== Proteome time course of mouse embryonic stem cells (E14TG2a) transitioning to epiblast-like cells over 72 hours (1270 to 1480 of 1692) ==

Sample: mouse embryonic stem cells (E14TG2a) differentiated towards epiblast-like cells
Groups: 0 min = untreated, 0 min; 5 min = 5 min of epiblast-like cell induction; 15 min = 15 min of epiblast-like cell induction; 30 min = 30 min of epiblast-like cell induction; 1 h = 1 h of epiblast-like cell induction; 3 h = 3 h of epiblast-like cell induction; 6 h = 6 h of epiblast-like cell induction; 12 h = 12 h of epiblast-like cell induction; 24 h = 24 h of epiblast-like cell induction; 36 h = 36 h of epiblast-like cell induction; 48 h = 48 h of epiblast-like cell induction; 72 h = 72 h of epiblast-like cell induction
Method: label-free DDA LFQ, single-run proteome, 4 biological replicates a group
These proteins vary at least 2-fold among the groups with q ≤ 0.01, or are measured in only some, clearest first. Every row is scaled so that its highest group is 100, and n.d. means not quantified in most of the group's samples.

symbol	accession	protein	0 min	5 min	15 min	30 min	1 h	3 h	6 h	12 h	24 h	36 h	48 h	72 h
Itpr1	P11881	Inositol 1,4,5-trisphosphate-gated calcium channel ITPR1	56	53	46	46	40	50	49	68	65	45	50	100
Stmn1	P54227	Stathmin	59	51	44	43	47	52	49	53	65	100	76	63
Limk2	O54785	LIM domain kinase 2	47	53	52	36	46	50	39	38	48	38	63	100
Pithd1	Q8BWR2	PITH domain-containing protein 1	55	53	52	43	52	57	49	44	49	53	74	100
Hpdl	Q8K248	4-hydroxyphenylpyruvate dioxygenase-like protein	65	54	64	55	50	53	47	54	56	57	98	100
Pars2	Q8CFI5	Probable proline--tRNA ligase, mitochondrial	96	90	93	86	73	88	100	69	48	58	45	44
Dgat1	Q9Z2A7	Diacylglycerol O-acyltransferase 1	98	79	100	82	88	72	74	78	66	47	48	41
Fhl1	P97447	Four and a half LIM domains protein 1	78	75	66	66	67	79	83	100	88	76	67	39
Tacc1	Q6Y685	Transforming acidic coiled-coil-containing protein 1	89	84	100	87	81	93	86	92	74	72	38	64
Sgk1	Q9WVC6	Serine/threonine-protein kinase Sgk1	46	73	71	77	100	88	43	52	50	74	37	n.d.
Elf2	Q9JHC9	ETS-related transcription factor Elf-2	80	75	76	72	83	95	88	100	71	74	42	53
Sumf2	Q8BPG6	Inactive C-alpha-formylglycine-generating enzyme 2	93	90	100	89	99	97	87	81	78	62	53	39
Flywch2	Q9CQE9	FLYWCH family member 2	n.d.	n.d.	n.d.	n.d.	n.d.	n.d.	n.d.	n.d.	n.d.	33	57	100
Ca3	P16015	Carbonic anhydrase 3	n.d.	n.d.	n.d.	n.d.	n.d.	n.d.	n.d.	25	35	80	100	64
Surf2	P09926	Surfeit locus protein 2	63	56	63	56	52	49	54	53	66	87	100	79
Snrnp35	Q9D384	U11/U12 small nuclear ribonucleoprotein 35 kDa protein	100	86	81	66	71	79	78	62	49	43	42	51
Flot1	O08917	Flotillin-1	100	92	91	74	69	70	79	62	51	27	31	80
Aup1	P70295	Lipid droplet-regulating VLDL assembly factor AUP1	76	89	92	100	84	87	92	87	72	53	45	42
Cd81	P35762	CD81 antigen	100	91	82	69	62	90	76	72	55	39	22	23
Ooep	Q9CWE6	Oocyte-expressed protein homolog	38	40	37	54	47	39	47	63	100	33	n.d.	n.d.
Phaf1	Q922R1	Phagosome assembly factor 1	100	93	93	78	84	68	75	76	71	59	43	47
L3mbtl2	P59178	Lethal(3)malignant brain tumor-like protein 2	52	62	60	51	47	55	65	80	95	100	64	52
Rab38	Q8QZZ8	Ras-related protein Rab-38	89	73	98	100	80	63	87	80	48	37	36	n.d.
Ivd	Q9JHI5	Isovaleryl-CoA dehydrogenase, mitochondrial	94	100	94	65	77	90	85	72	68	48	50	74
Zranb3	Q6NZP1	DNA annealing helicase and endonuclease ZRANB3	78	100	97	75	91	91	91	68	68	77	30	64
Scpep1	Q920A5	Retinoid-inducible serine carboxypeptidase	79	100	95	80	79	88	76	74	81	60	54	47
Bcap31	Q61335	B-cell receptor-associated protein 31	100	96	94	96	93	88	96	88	80	79	67	46
Lamp1	P11438	Lysosome-associated membrane glycoprotein 1	76	100	94	71	77	83	87	75	56	53	50	48
Cisd3	B1AR13	CDGSH iron-sulfur domain-containing protein 3, mitochondrial	91	83	90	100	95	79	79	82	57	57	41	20
Syce2	Q505B8	Synaptonemal complex central element protein 2	42	22	29	65	n.d.	50	39	39	61	100	66	71
Tmem120a	Q8C1E7	Transmembrane protein 120A	96	97	84	100	96	98	86	77	68	44	59	59
Nefh	P19246	Neurofilament heavy polypeptide	59	56	67	49	42	48	27	64	100	95	63	51
Znf655	Q9CZP3	Zinc finger protein 655	100	90	96	78	75	91	57	46	41	43	55	55
Acox1	Q9R0H0	Peroxisomal acyl-coenzyme A oxidase 1	80	76	89	88	100	85	84	61	57	57	51	39
Oas1a	P11928	2'-5'-oligoadenylate synthase 1A	94	77	75	91	100	68	63	74	71	43	39	31
Tor1a	Q9ER39	Torsin-1A	80	96	100	90	82	82	72	55	48	29	55	55
Nr2f6	P43136	Nuclear receptor subfamily 2 group F member 6	n.d.	n.d.	n.d.	n.d.	n.d.	22	20	22	32	45	100	42
Lipe	P54310	Hormone-sensitive lipase	74	70	70	93	100	63	77	80	92	37	32	31
Rfx1	P48377	MHC class II regulatory factor RFX1	65	63	60	58	54	49	63	82	93	100	95	90
Pex3	Q9QXY9	Peroxisomal biogenesis factor 3	83	92	78	64	85	66	76	100	81	56	55	29
Tm9sf3	Q9ET30	Transmembrane 9 superfamily member 3	97	96	92	100	89	92	67	65	56	61	44	64
Ibtk	Q6ZPR6	Inhibitor of Bruton tyrosine kinase	42	49	42	42	37	44	42	50	75	74	100	96
Magt1	Q9CQY5	Dolichyl-diphosphooligosaccharide--protein glycosyltransferase subunit MAGT1	82	81	87	80	100	94	81	73	72	28	63	47
Rcn3	Q8BH97	Reticulocalbin-3	49	24	32	21	41	66	27	30	25	51	59	100
Sacs	Q9JLC8	Sacsin	28	40	38	100	91	57	66	28	33	33	35	28
Klf8	Q8BLM0	Krueppel-like factor 8	100	88	99	60	69	80	79	46	39	n.d.	n.d.	n.d.
Ppp1r13l	Q5I1X5	RelA-associated inhibitor	n.d.	28	34	n.d.	34	33	30	n.d.	38	39	100	47
Itfg2	Q91WI7	KICSTOR complex protein ITFG2	64	48	40	41	n.d.	40	38	45	44	57	66	100
Fuom	Q8R2K1	Fucose mutarotase	95	83	86	84	84	100	87	57	61	45	41	69
Xlr3c	Q61806	X-linked lymphocyte-regulated protein 3C	94	67	74	80	73	86	83	78	99	100	85	22
Farp1	F8VPU2	FERM, ARHGEF and pleckstrin domain-containing protein 1	35	32	41	n.d.	35	47	55	40	35	n.d.	23	100
Lcor	F6RGI3	Ligand dependent nuclear receptor corepressor	91	82	100	66	62	69	70	72	73	81	57	28
Zfp1010	A2ARR8	Zinc finger protein 1010	67	82	69	55	100	84	74	58	32	n.d.	n.d.	n.d.
Usp45	Q8K387	Ubiquitin carboxyl-terminal hydrolase 45	91	100	95	85	78	94	83	85	85	50	48	48
Ccdc88a	Q5SNZ0	Girdin	86	100	100	99	86	89	88	76	71	52	40	40
Auts2	A0A087WPF7	Autism susceptibility gene 2 protein homolog	32	45	n.d.	45	51	48	34	50	60	89	76	100
Aldh1b1	Q9CZS1	Aldehyde dehydrogenase X, mitochondrial	58	57	52	36	41	38	41	41	56	57	83	100
Dpcd	Q8BPA8	Protein DPCD	54	60	59	59	50	64	58	52	63	57	80	100
Bid	P70444	BH3-interacting domain death agonist	83	100	83	73	73	91	77	77	56	54	48	47
Zfp977	L7N2E7	Zinc finger protein 977	100	89	83	87	78	80	63	47	71	71	66	31
Atp2b4	Q6Q477	Plasma membrane calcium-transporting ATPase 4	91	91	91	70	79	100	82	77	70	50	51	33
Znf48	Q3US17	Zinc finger protein 48	84	81	95	66	88	87	100	90	50	49	42	43
Rad9a	Q9Z0F6	Cell cycle checkpoint control protein RAD9A	67	100	67	78	77	86	64	63	28	37	39	n.d.
Cul7	Q8VE73	Cullin-7	45	50	44	49	55	49	50	75	100	77	48	69
Pigt	Q8BXQ2	GPI-anchor transamidase component PIGT	84	96	91	87	100	83	86	62	68	46	67	63
Kank4	Q6P9J5	KN motif and ankyrin repeat domain-containing protein 4	66	67	54	70	81	62	48	94	100	37	36	37
Fkbp1a	P26883	Peptidyl-prolyl cis-trans isomerase FKBP1A	58	62	61	54	51	56	53	48	62	78	100	100
Lrrc34	Q9DAM1	Leucine-rich repeat-containing protein 34	100	72	71	73	87	69	62	50	41	n.d.	n.d.	n.d.
Hip1r	Q9JKY5	Huntingtin-interacting protein 1-related protein	44	48	27	41	55	34	40	59	57	62	56	100
Os9	Q8K2C7	Protein OS-9	66	100	90	94	74	76	57	71	54	50	31	45
Acbd5	Q5XG73	Acyl-CoA-binding domain-containing protein 5	78	84	88	100	71	87	94	88	53	45	38	39
Poglut3	G5E897	Protein O-glucosyltransferase 3	74	88	90	83	75	88	83	64	45	54	78	100
Ddb2	Q99J79	DNA damage-binding protein 2	40	50	47	55	49	50	50	62	62	49	68	100
Smpd2	O70572	Sphingomyelin phosphodiesterase 2	100	91	98	84	98	84	76	79	98	63	57	40
Rrp36	Q3UFY0	Ribosomal RNA processing protein 36 homolog	61	47	59	48	55	49	53	57	52	60	74	100
Fam3c	Q91VU0	Protein FAM3C	29	37	39	28	31	36	39	40	62	78	100	84
Plcd1	Q8R3B1	1-phosphatidylinositol 4,5-bisphosphate phosphodiesterase delta-1	33	28	34	23	44	39	36	39	68	48	100	37
Cep131	Q62036	Centrosomal protein of 131 kDa	43	39	47	43	35	44	30	44	57	53	60	100
Kptn	Q8VCX6	KICSTOR complex protein kaptin	49	74	48	54	61	46	61	66	77	100	100	93
Klc2	Q91YS4	Kinesin light chain	44	49	52	56	58	45	41	48	46	57	69	100
Ppfibp2	O35711	Liprin-beta-2	54	50	60	63	49	44	50	100	99	51	28	n.d.
Fnip1	Q68FD7	Folliculin-interacting protein 1	95	49	46	82	89	100	58	53	40	38	31	23
Uck2	Q99PM9	Uridine-cytidine kinase 2	52	47	46	62	60	59	54	60	55	100	68	54
Sec14l1	A8Y5H7	SEC14-like protein 1	66	62	64	85	81	59	71	100	80	59	42	38
Tes	P47226	Testin	57	58	48	99	92	71	90	100	38	27	25	76
Tspan14	Q8QZY6	Tetraspanin-14	100	75	88	68	69	65	63	54	44	26	n.d.	n.d.
Prxl2b	Q9DB60	Prostamide/prostaglandin F synthase	80	100	84	76	86	71	74	67	53	43	59	91
Gsto1	O09131	Glutathione S-transferase omega-1	56	54	49	69	62	59	78	100	96	64	63	78
Mapk3	Q63844	Mitogen-activated protein kinase 3	55	61	55	58	53	58	50	51	60	50	72	100
Kdm4a	Q8BW72	Lysine-specific demethylase 4A	93	99	85	81	62	42	45	56	47	36	83	100
Bcar3	Q9QZK2	Breast cancer anti-estrogen resistance protein 3 homolog	37	35	n.d.	n.d.	n.d.	n.d.	n.d.	99	68	100	95	71
Pigk	Q9CXY9	GPI-anchor transamidase	94	85	96	100	97	99	94	80	68	47	53	71
Aspm	Q8CJ27	Abnormal spindle-like microcephaly-associated protein homolog	43	49	38	38	54	48	61	69	91	100	85	82
Chd7	A2AJK6	Chromodomain-helicase-DNA-binding protein 7	54	24	40	28	33	49	46	33	62	66	71	100
Casp8	O89110	Caspase-8	71	79	66	61	62	71	100	70	60	41	37	29
Abcc1	O35379	Multidrug resistance-associated protein 1	30	33	38	27	26	40	24	39	32	41	50	100
Pcyt1a	P49586	Choline-phosphate cytidylyltransferase A	79	86	81	95	82	81	83	79	99	100	78	46
Cdc6	O89033	Cell division control protein 6 homolog	41	45	46	33	64	48	39	54	83	100	38	56
Fah	P35505	Fumarylacetoacetase	76	70	69	76	65	86	100	60	80	57	45	64
Yrdc	Q3U5F4	Threonylcarbamoyl-AMP synthase	59	63	63	44	48	51	59	52	68	100	87	91
Apip	Q9WVQ5	Methylthioribulose-1-phosphate dehydratase	94	100	94	94	93	97	94	83	82	51	60	49
Bles03	Q8VD62	UPF0696 protein C11orf68 homolog	76	65	73	100	89	66	72	71	51	40	60	64
Ramac	Q9CQY2	RNA guanine-N7 methyltransferase activating subunit	77	77	77	27	54	67	65	55	68	82	100	89
Mydgf	Q9CPT4	Myeloid-derived growth factor	98	82	93	90	100	88	75	82	65	53	43	46
Repin1	Q5U4E2	DNA-binding protein REPIN1	49	48	45	33	47	46	47	40	37	74	100	91
Pgk2	P09041	Phosphoglycerate kinase 2	84	77	70	81	67	55	59	34	47	43	54	100
Kdm4b	Q91VY5	Lysine-specific demethylase 4B	100	48	61	52	77	58	35	36	36	42	36	39
1700013H16Rik	Q9DAC5	RIKEN cDNA 1700013H16 gene	100	73	97	63	74	77	77	75	83	71	58	24
Smarcal1	Q8BJL0	SWI/SNF-related matrix-associated actin-dependent regulator of chromatin subfamily A-like protein 1	87	77	83	66	76	79	73	100	81	44	43	87
Suv39h2	Q9EQQ0	Histone-lysine N-methyltransferase SUV39H2	57	52	57	42	41	52	45	60	45	70	68	100
Reep6	Q9JM62	Receptor expression-enhancing protein 6	58	48	66	66	57	53	44	61	90	86	100	91
Fn3krp	Q8K274	Ketosamine-3-kinase	100	80	86	82	59	64	88	71	75	49	41	65
Fhl3	Q9R059	Four and a half LIM domains protein 3	50	37	41	46	44	47	40	42	45	69	82	100
Cdc34	Q8CFI2	Ubiquitin-conjugating enzyme E2 R1	59	50	49	58	55	51	63	64	72	100	76	57
Zfand5	O88878	AN1-type zinc finger protein 5	42	55	38	43	74	74	86	88	100	91	55	66
Braf	P28028	Serine/threonine-protein kinase B-raf	43	n.d.	28	n.d.	63	58	50	61	58	81	100	79
Gpx2	Q9JHC0	Glutathione peroxidase 2	42	n.d.	39	32	25	n.d.	60	n.d.	n.d.	49	100	n.d.
Tp53	P02340	Cellular tumor antigen p53	47	46	48	43	61	45	83	100	70	57	40	47
Camsap1	A2AHC3	Calmodulin-regulated spectrin-associated protein 1	56	62	45	56	49	59	62	71	80	100	90	73
Trim56	Q80VI1	E3 ubiquitin-protein ligase TRIM56	44	39	33	45	30	35	32	36	31	31	40	100
Pelo	Q80X73	Protein pelota homolog	62	54	47	55	60	67	66	86	95	100	95	96
Aagab	Q8R2R3	Alpha- and gamma-adaptin-binding protein p34	43	35	44	37	48	56	41	51	76	74	100	69
Pafah2	Q8VDG7	Platelet-activating factor acetylhydrolase 2, cytoplasmic	53	62	82	53	57	67	44	48	96	100	71	55
Acss2	Q9QXG4	Acetyl-coenzyme A synthetase, cytoplasmic	100	86	89	82	73	89	78	93	88	38	29	31
Baz1a	O88379	Bromodomain adjacent to zinc finger domain protein 1A	62	61	47	43	55	61	100	67	63	35	39	50
Mapkapk3	Q3UMW7	MAP kinase-activated protein kinase 3	53	50	44	46	55	44	37	59	61	55	79	100
Pik3cb	Q8BTI9	Phosphatidylinositol 4,5-bisphosphate 3-kinase catalytic subunit beta isoform	76	95	78	86	83	86	84	100	100	85	66	48
Spats2	Q8K1N4	Spermatogenesis-associated serine-rich protein 2	63	65	57	68	71	56	57	48	42	58	79	100
Sdf4	Q61112	45 kDa calcium-binding protein	75	71	64	66	46	59	40	59	90	100	98	39
Rad54l	P70270	DNA repair and recombination protein RAD54-like	48	45	50	44	45	44	46	58	92	97	100	59
Mis18a	Q9CZJ6	Protein Mis18-alpha	72	47	62	73	82	80	100	56	74	56	40	34
Ergic2	Q9CR89	Endoplasmic reticulum-Golgi intermediate compartment protein 2	96	86	100	93	92	94	90	95	78	51	46	49
Dcun1d3	Q8K0V2	DCN1-like protein 3	100	63	64	94	83	84	67	71	59	45	37	44
Chlsn	Q9CXL3	Cholesin	49	50	53	46	53	60	48	47	54	50	65	100
Ccdc85c	E9Q6B2	Coiled-coil domain-containing protein 85C	n.d.	28	39	37	n.d.	31	33	37	31	48	83	100
Atg2b	Q80XK6	Autophagy-related protein 2 homolog B	58	56	43	47	53	46	49	61	79	100	84	95
Egfl7	Q9QXT5	Epidermal growth factor-like protein 7	n.d.	n.d.	n.d.	25	n.d.	n.d.	n.d.	31	69	100	39	n.d.
Scfd2	Q8BTY8	Sec1 family domain-containing protein 2	90	92	82	74	87	100	96	88	100	84	68	42
Camk2b	P28652	Calcium/calmodulin-dependent protein kinase type II subunit beta	100	67	68	59	53	67	61	58	60	32	36	83
Rac1/Rac3	P63001	Ras-related C3 botulinum toxin substrate 1	67	71	62	48	59	66	64	62	67	71	78	100
Nusap1	Q9ERH4	Nucleolar and spindle-associated protein 1	69	71	69	62	67	99	100	49	97	97	99	100
Brf2	Q3UAW9	Transcription factor IIIB 50 kDa subunit	89	69	64	87	100	76	71	52	38	35	53	54
Atp7a	Q64430	Copper-transporting ATPase 1	95	78	100	77	83	90	99	86	77	63	48	50
Mpg	Q04841	DNA-3-methyladenine glycosylase	30	32	36	51	41	47	38	29	36	53	61	100
Znf496	Q5SXI5	Zinc finger protein 496	42	49	n.d.	n.d.	n.d.	39	49	52	82	88	99	100
Gamt	O35969	Guanidinoacetate N-methyltransferase	66	74	73	100	100	73	76	54	55	43	50	41
Brsk2	Q69Z98	Serine/threonine-protein kinase BRSK2	43	66	47	62	59	46	53	66	81	100	90	81
Spint1	Q9R097	Kunitz-type protease inhibitor 1	32	39	28	29	36	51	100	73	48	33	42	54
Mad2l1bp	Q9DCX1	MAD2L1-binding protein	40	47	62	64	62	100	95	47	51	47	33	56
Praf2	Q9JIG8	PRA1 family protein 2	73	83	85	85	84	100	84	73	63	55	50	56
Aff4	Q9ESC8	AF4/FMR2 family member 4	64	62	60	53	55	74	76	91	100	86	58	45
Msmo1	Q9CRA4	Methylsterol monooxygenase 1	51	52	58	63	61	51	47	55	75	72	92	100
Senp8	Q9D2Z4	Sentrin-specific protease 8	44	51	48	48	45	47	46	44	56	64	82	100
Vps37b	Q8R0J7	Vacuolar protein sorting-associated protein 37B	25	46	n.d.	50	65	46	46	49	73	42	89	100
Unc119	Q9Z2R6	Protein unc-119 homolog A	98	83	91	89	100	80	77	68	63	46	69	78
Dis3l	Q8C0S1	DIS3-like exonuclease 1	40	39	38	39	n.d.	26	42	41	47	65	100	62
Dnm3	Q8BZ98	Dynamin-3	60	61	77	78	100	57	51	42	39	37	38	59
Lef1	Q8BGZ9	Lymphoid enhancer-binding factor 1	n.d.	n.d.	n.d.	n.d.	n.d.	n.d.	n.d.	n.d.	40	100	86	83
Rest	Q8VIG1	RE1-silencing transcription factor	73	67	65	58	58	55	74	80	89	100	73	48
Fam193a	Q8CGI1	Protein FAM193A	58	56	72	71	77	68	84	85	95	100	72	47
Tfeb	Q9R210	Transcription factor EB	98	96	71	100	94	91	80	70	53	31	n.d.	42
Map4k1	P70218	Mitogen-activated protein kinase kinase kinase kinase 1	87	84	82	83	100	74	85	63	72	51	42	42
D1Pas1	P16381	Putative ATP-dependent RNA helicase Pl10	57	68	50	59	55	79	69	56	85	100	73	34
Cdc7	Q9Z0H0	Cell division cycle 7-related protein kinase	57	33	50	49	40	53	55	73	68	79	69	100
Mapk12	O08911	Mitogen-activated protein kinase 12	n.d.	n.d.	n.d.	n.d.	n.d.	n.d.	n.d.	n.d.	n.d.	n.d.	36	100
Nsd2	Q8BVE8	Histone-lysine N-methyltransferase NSD2	67	68	82	63	73	57	65	37	52	68	82	100
Peg10	Q7TN75	Retrotransposon-derived protein PEG10	n.d.	n.d.	29	n.d.	n.d.	n.d.	61	65	100	87	60	37
Slc12a4	Q9JIS8	Solute carrier family 12 member 4	43	29	34	n.d.	n.d.	32	28	32	100	64	59	70
Fyco1	Q8VDC1	FYVE and coiled-coil domain-containing protein 1	n.d.	n.d.	100	n.d.	33	n.d.	41	37	n.d.	n.d.	n.d.	35
Focad	A2AKG8	Focadhesin	49	45	40	42	41	47	46	40	38	33	37	100
Uba1y	P31254	Ubiquitin-like modifier-activating enzyme 1 Y	90	93	82	80	84	91	94	100	91	91	79	42
Lactb	Q9EP89	Serine beta-lactamase-like protein LACTB, mitochondrial	67	83	83	71	100	76	75	76	80	58	30	46
Rnf4	Q9QZS2	E3 ubiquitin-protein ligase RNF4	35	28	35	41	40	100	49	62	45	50	33	28
Znf280c	Q6P3Y5	Zinc finger protein 280C	54	59	56	59	56	54	55	47	56	64	79	100
Tada1	Q99LM9	Transcriptional adapter 1	88	99	100	72	74	57	71	68	40	41	57	96
Mnd1	Q8K396	Meiotic nuclear division protein 1 homolog	60	53	53	66	77	60	45	48	59	86	83	100
Rad51	Q08297	DNA repair protein RAD51 homolog 1	63	52	53	55	55	48	48	66	76	100	77	72
Wwtr1	Q9EPK5	WW domain-containing transcription regulator protein 1	82	95	83	100	96	67	84	71	62	40	50	49
Atg7	Q9D906	Ubiquitin-like modifier-activating enzyme ATG7	93	100	85	93	86	87	93	95	75	57	44	54
Spart	Q8R1X6	Spartin	94	83	86	93	98	88	91	83	80	50	55	100
Rnaset2	Q9CQ01	Ribonuclease T2	82	79	100	99	80	79	74	59	63	42	43	68
Tada3	Q8R0L9	Transcriptional adapter 3	94	73	84	95	94	100	89	82	79	67	70	47
Kif14	L0N7N1	Kinesin-like protein KIF14	60	49	53	40	56	40	56	78	100	79	59	86
Ndrg2	Q9QYG0	Protein NDRG2	68	69	56	73	83	69	50	43	42	47	56	100
Septin10	Q8C650	Septin-10	67	71	76	90	81	69	67	72	100	86	74	40
Pinx1	Q9CZX5	PIN2/TERF1-interacting telomerase inhibitor 1	64	64	57	43	49	52	53	67	85	99	100	86
Rex2	A2AWF2	Reduced expression 2	72	75	71	65	64	64	53	74	86	100	86	29
Cpox	P36552	Oxygen-dependent coproporphyrinogen-III oxidase, mitochondrial	54	54	52	59	52	50	49	53	51	53	63	100
Pank4	Q80YV4	4'-phosphopantetheine phosphatase	59	50	45	47	66	75	77	55	61	67	89	100
Mapk9	Q9WTU6	Mitogen-activated protein kinase 9	100	85	85	80	65	80	70	77	56	40	51	61
Chchd6	Q91VN4	MICOS complex subunit Mic25	51	51	49	40	50	46	41	42	52	61	73	100
Myl12b	Q3THE2	Myosin regulatory light chain 12B	51	47	50	51	50	60	62	68	61	59	65	100
Slc39a14	Q75N73	Metal cation symporter ZIP14	n.d.	n.d.	n.d.	n.d.	n.d.	n.d.	38	78	55	69	100	84
Hopx	Q8R1H0	Homeodomain-only protein	n.d.	n.d.	n.d.	n.d.	n.d.	n.d.	n.d.	n.d.	90	100	n.d.	38
Manba	Q8K2I4	Beta-mannosidase	92	99	82	84	82	93	100	93	70	30	52	n.d.
Smad3	Q8BUN5	Mothers against decapentaplegic homolog 3	100	98	88	71	87	65	67	75	56	43	55	90
Smn1	P97801	Survival motor neuron protein	52	56	51	63	67	48	60	44	74	95	90	100
Map7	O88735	Ensconsin	80	95	88	90	97	84	86	100	73	44	46	47
Agpat1	O35083	1-acyl-sn-glycerol-3-phosphate acyltransferase alpha	83	87	100	85	87	86	78	67	54	41	43	50
Mras	O08989	Ras-related protein M-Ras	100	70	78	63	56	29	38	31	n.d.	n.d.	n.d.	29
Mt1	P02802	Metallothionein-1	80	100	78	77	68	100	86	70	30	97	42	37
Dus1l	Q8C2P3	tRNA-dihydrouridine(16/17) synthase [NAD(P)(+)]-like	64	66	52	51	47	50	47	42	59	65	100	94
Abhd14b	Q8VCR7	Putative protein-lysine deacylase ABHD14B	n.d.	n.d.	n.d.	n.d.	n.d.	n.d.	n.d.	n.d.	41	54	100	90
Ercc5	P35689	DNA excision repair protein ERCC-5	68	44	41	36	31	35	34	36	47	58	41	100
Ing4	Q8C0D7	Inhibitor of growth protein 4	71	75	73	100	68	72	63	53	58	38	30	n.d.
Plekhg3	Q4VAC9	Pleckstrin homology domain-containing family G member 3	87	100	86	82	84	90	96	91	52	72	55	42
Hmgxb4	Q80Y32	High mobility group protein 2-like 1	49	50	55	49	44	45	54	59	85	100	75	80
Fam83d	Q9D7I8	Protein FAM83D	70	63	60	78	80	74	83	87	100	71	45	43
Chpf	Q6IQX7	Chondroitin sulfate synthase 2	45	59	43	42	52	49	60	70	71	93	100	85
Gpatch4	Q3TFK5	G patch domain-containing protein 4	62	65	64	46	50	57	64	63	61	84	84	100
Pias1	O88907	E3 SUMO-protein ligase PIAS1	41	54	58	60	68	66	81	80	79	95	94	100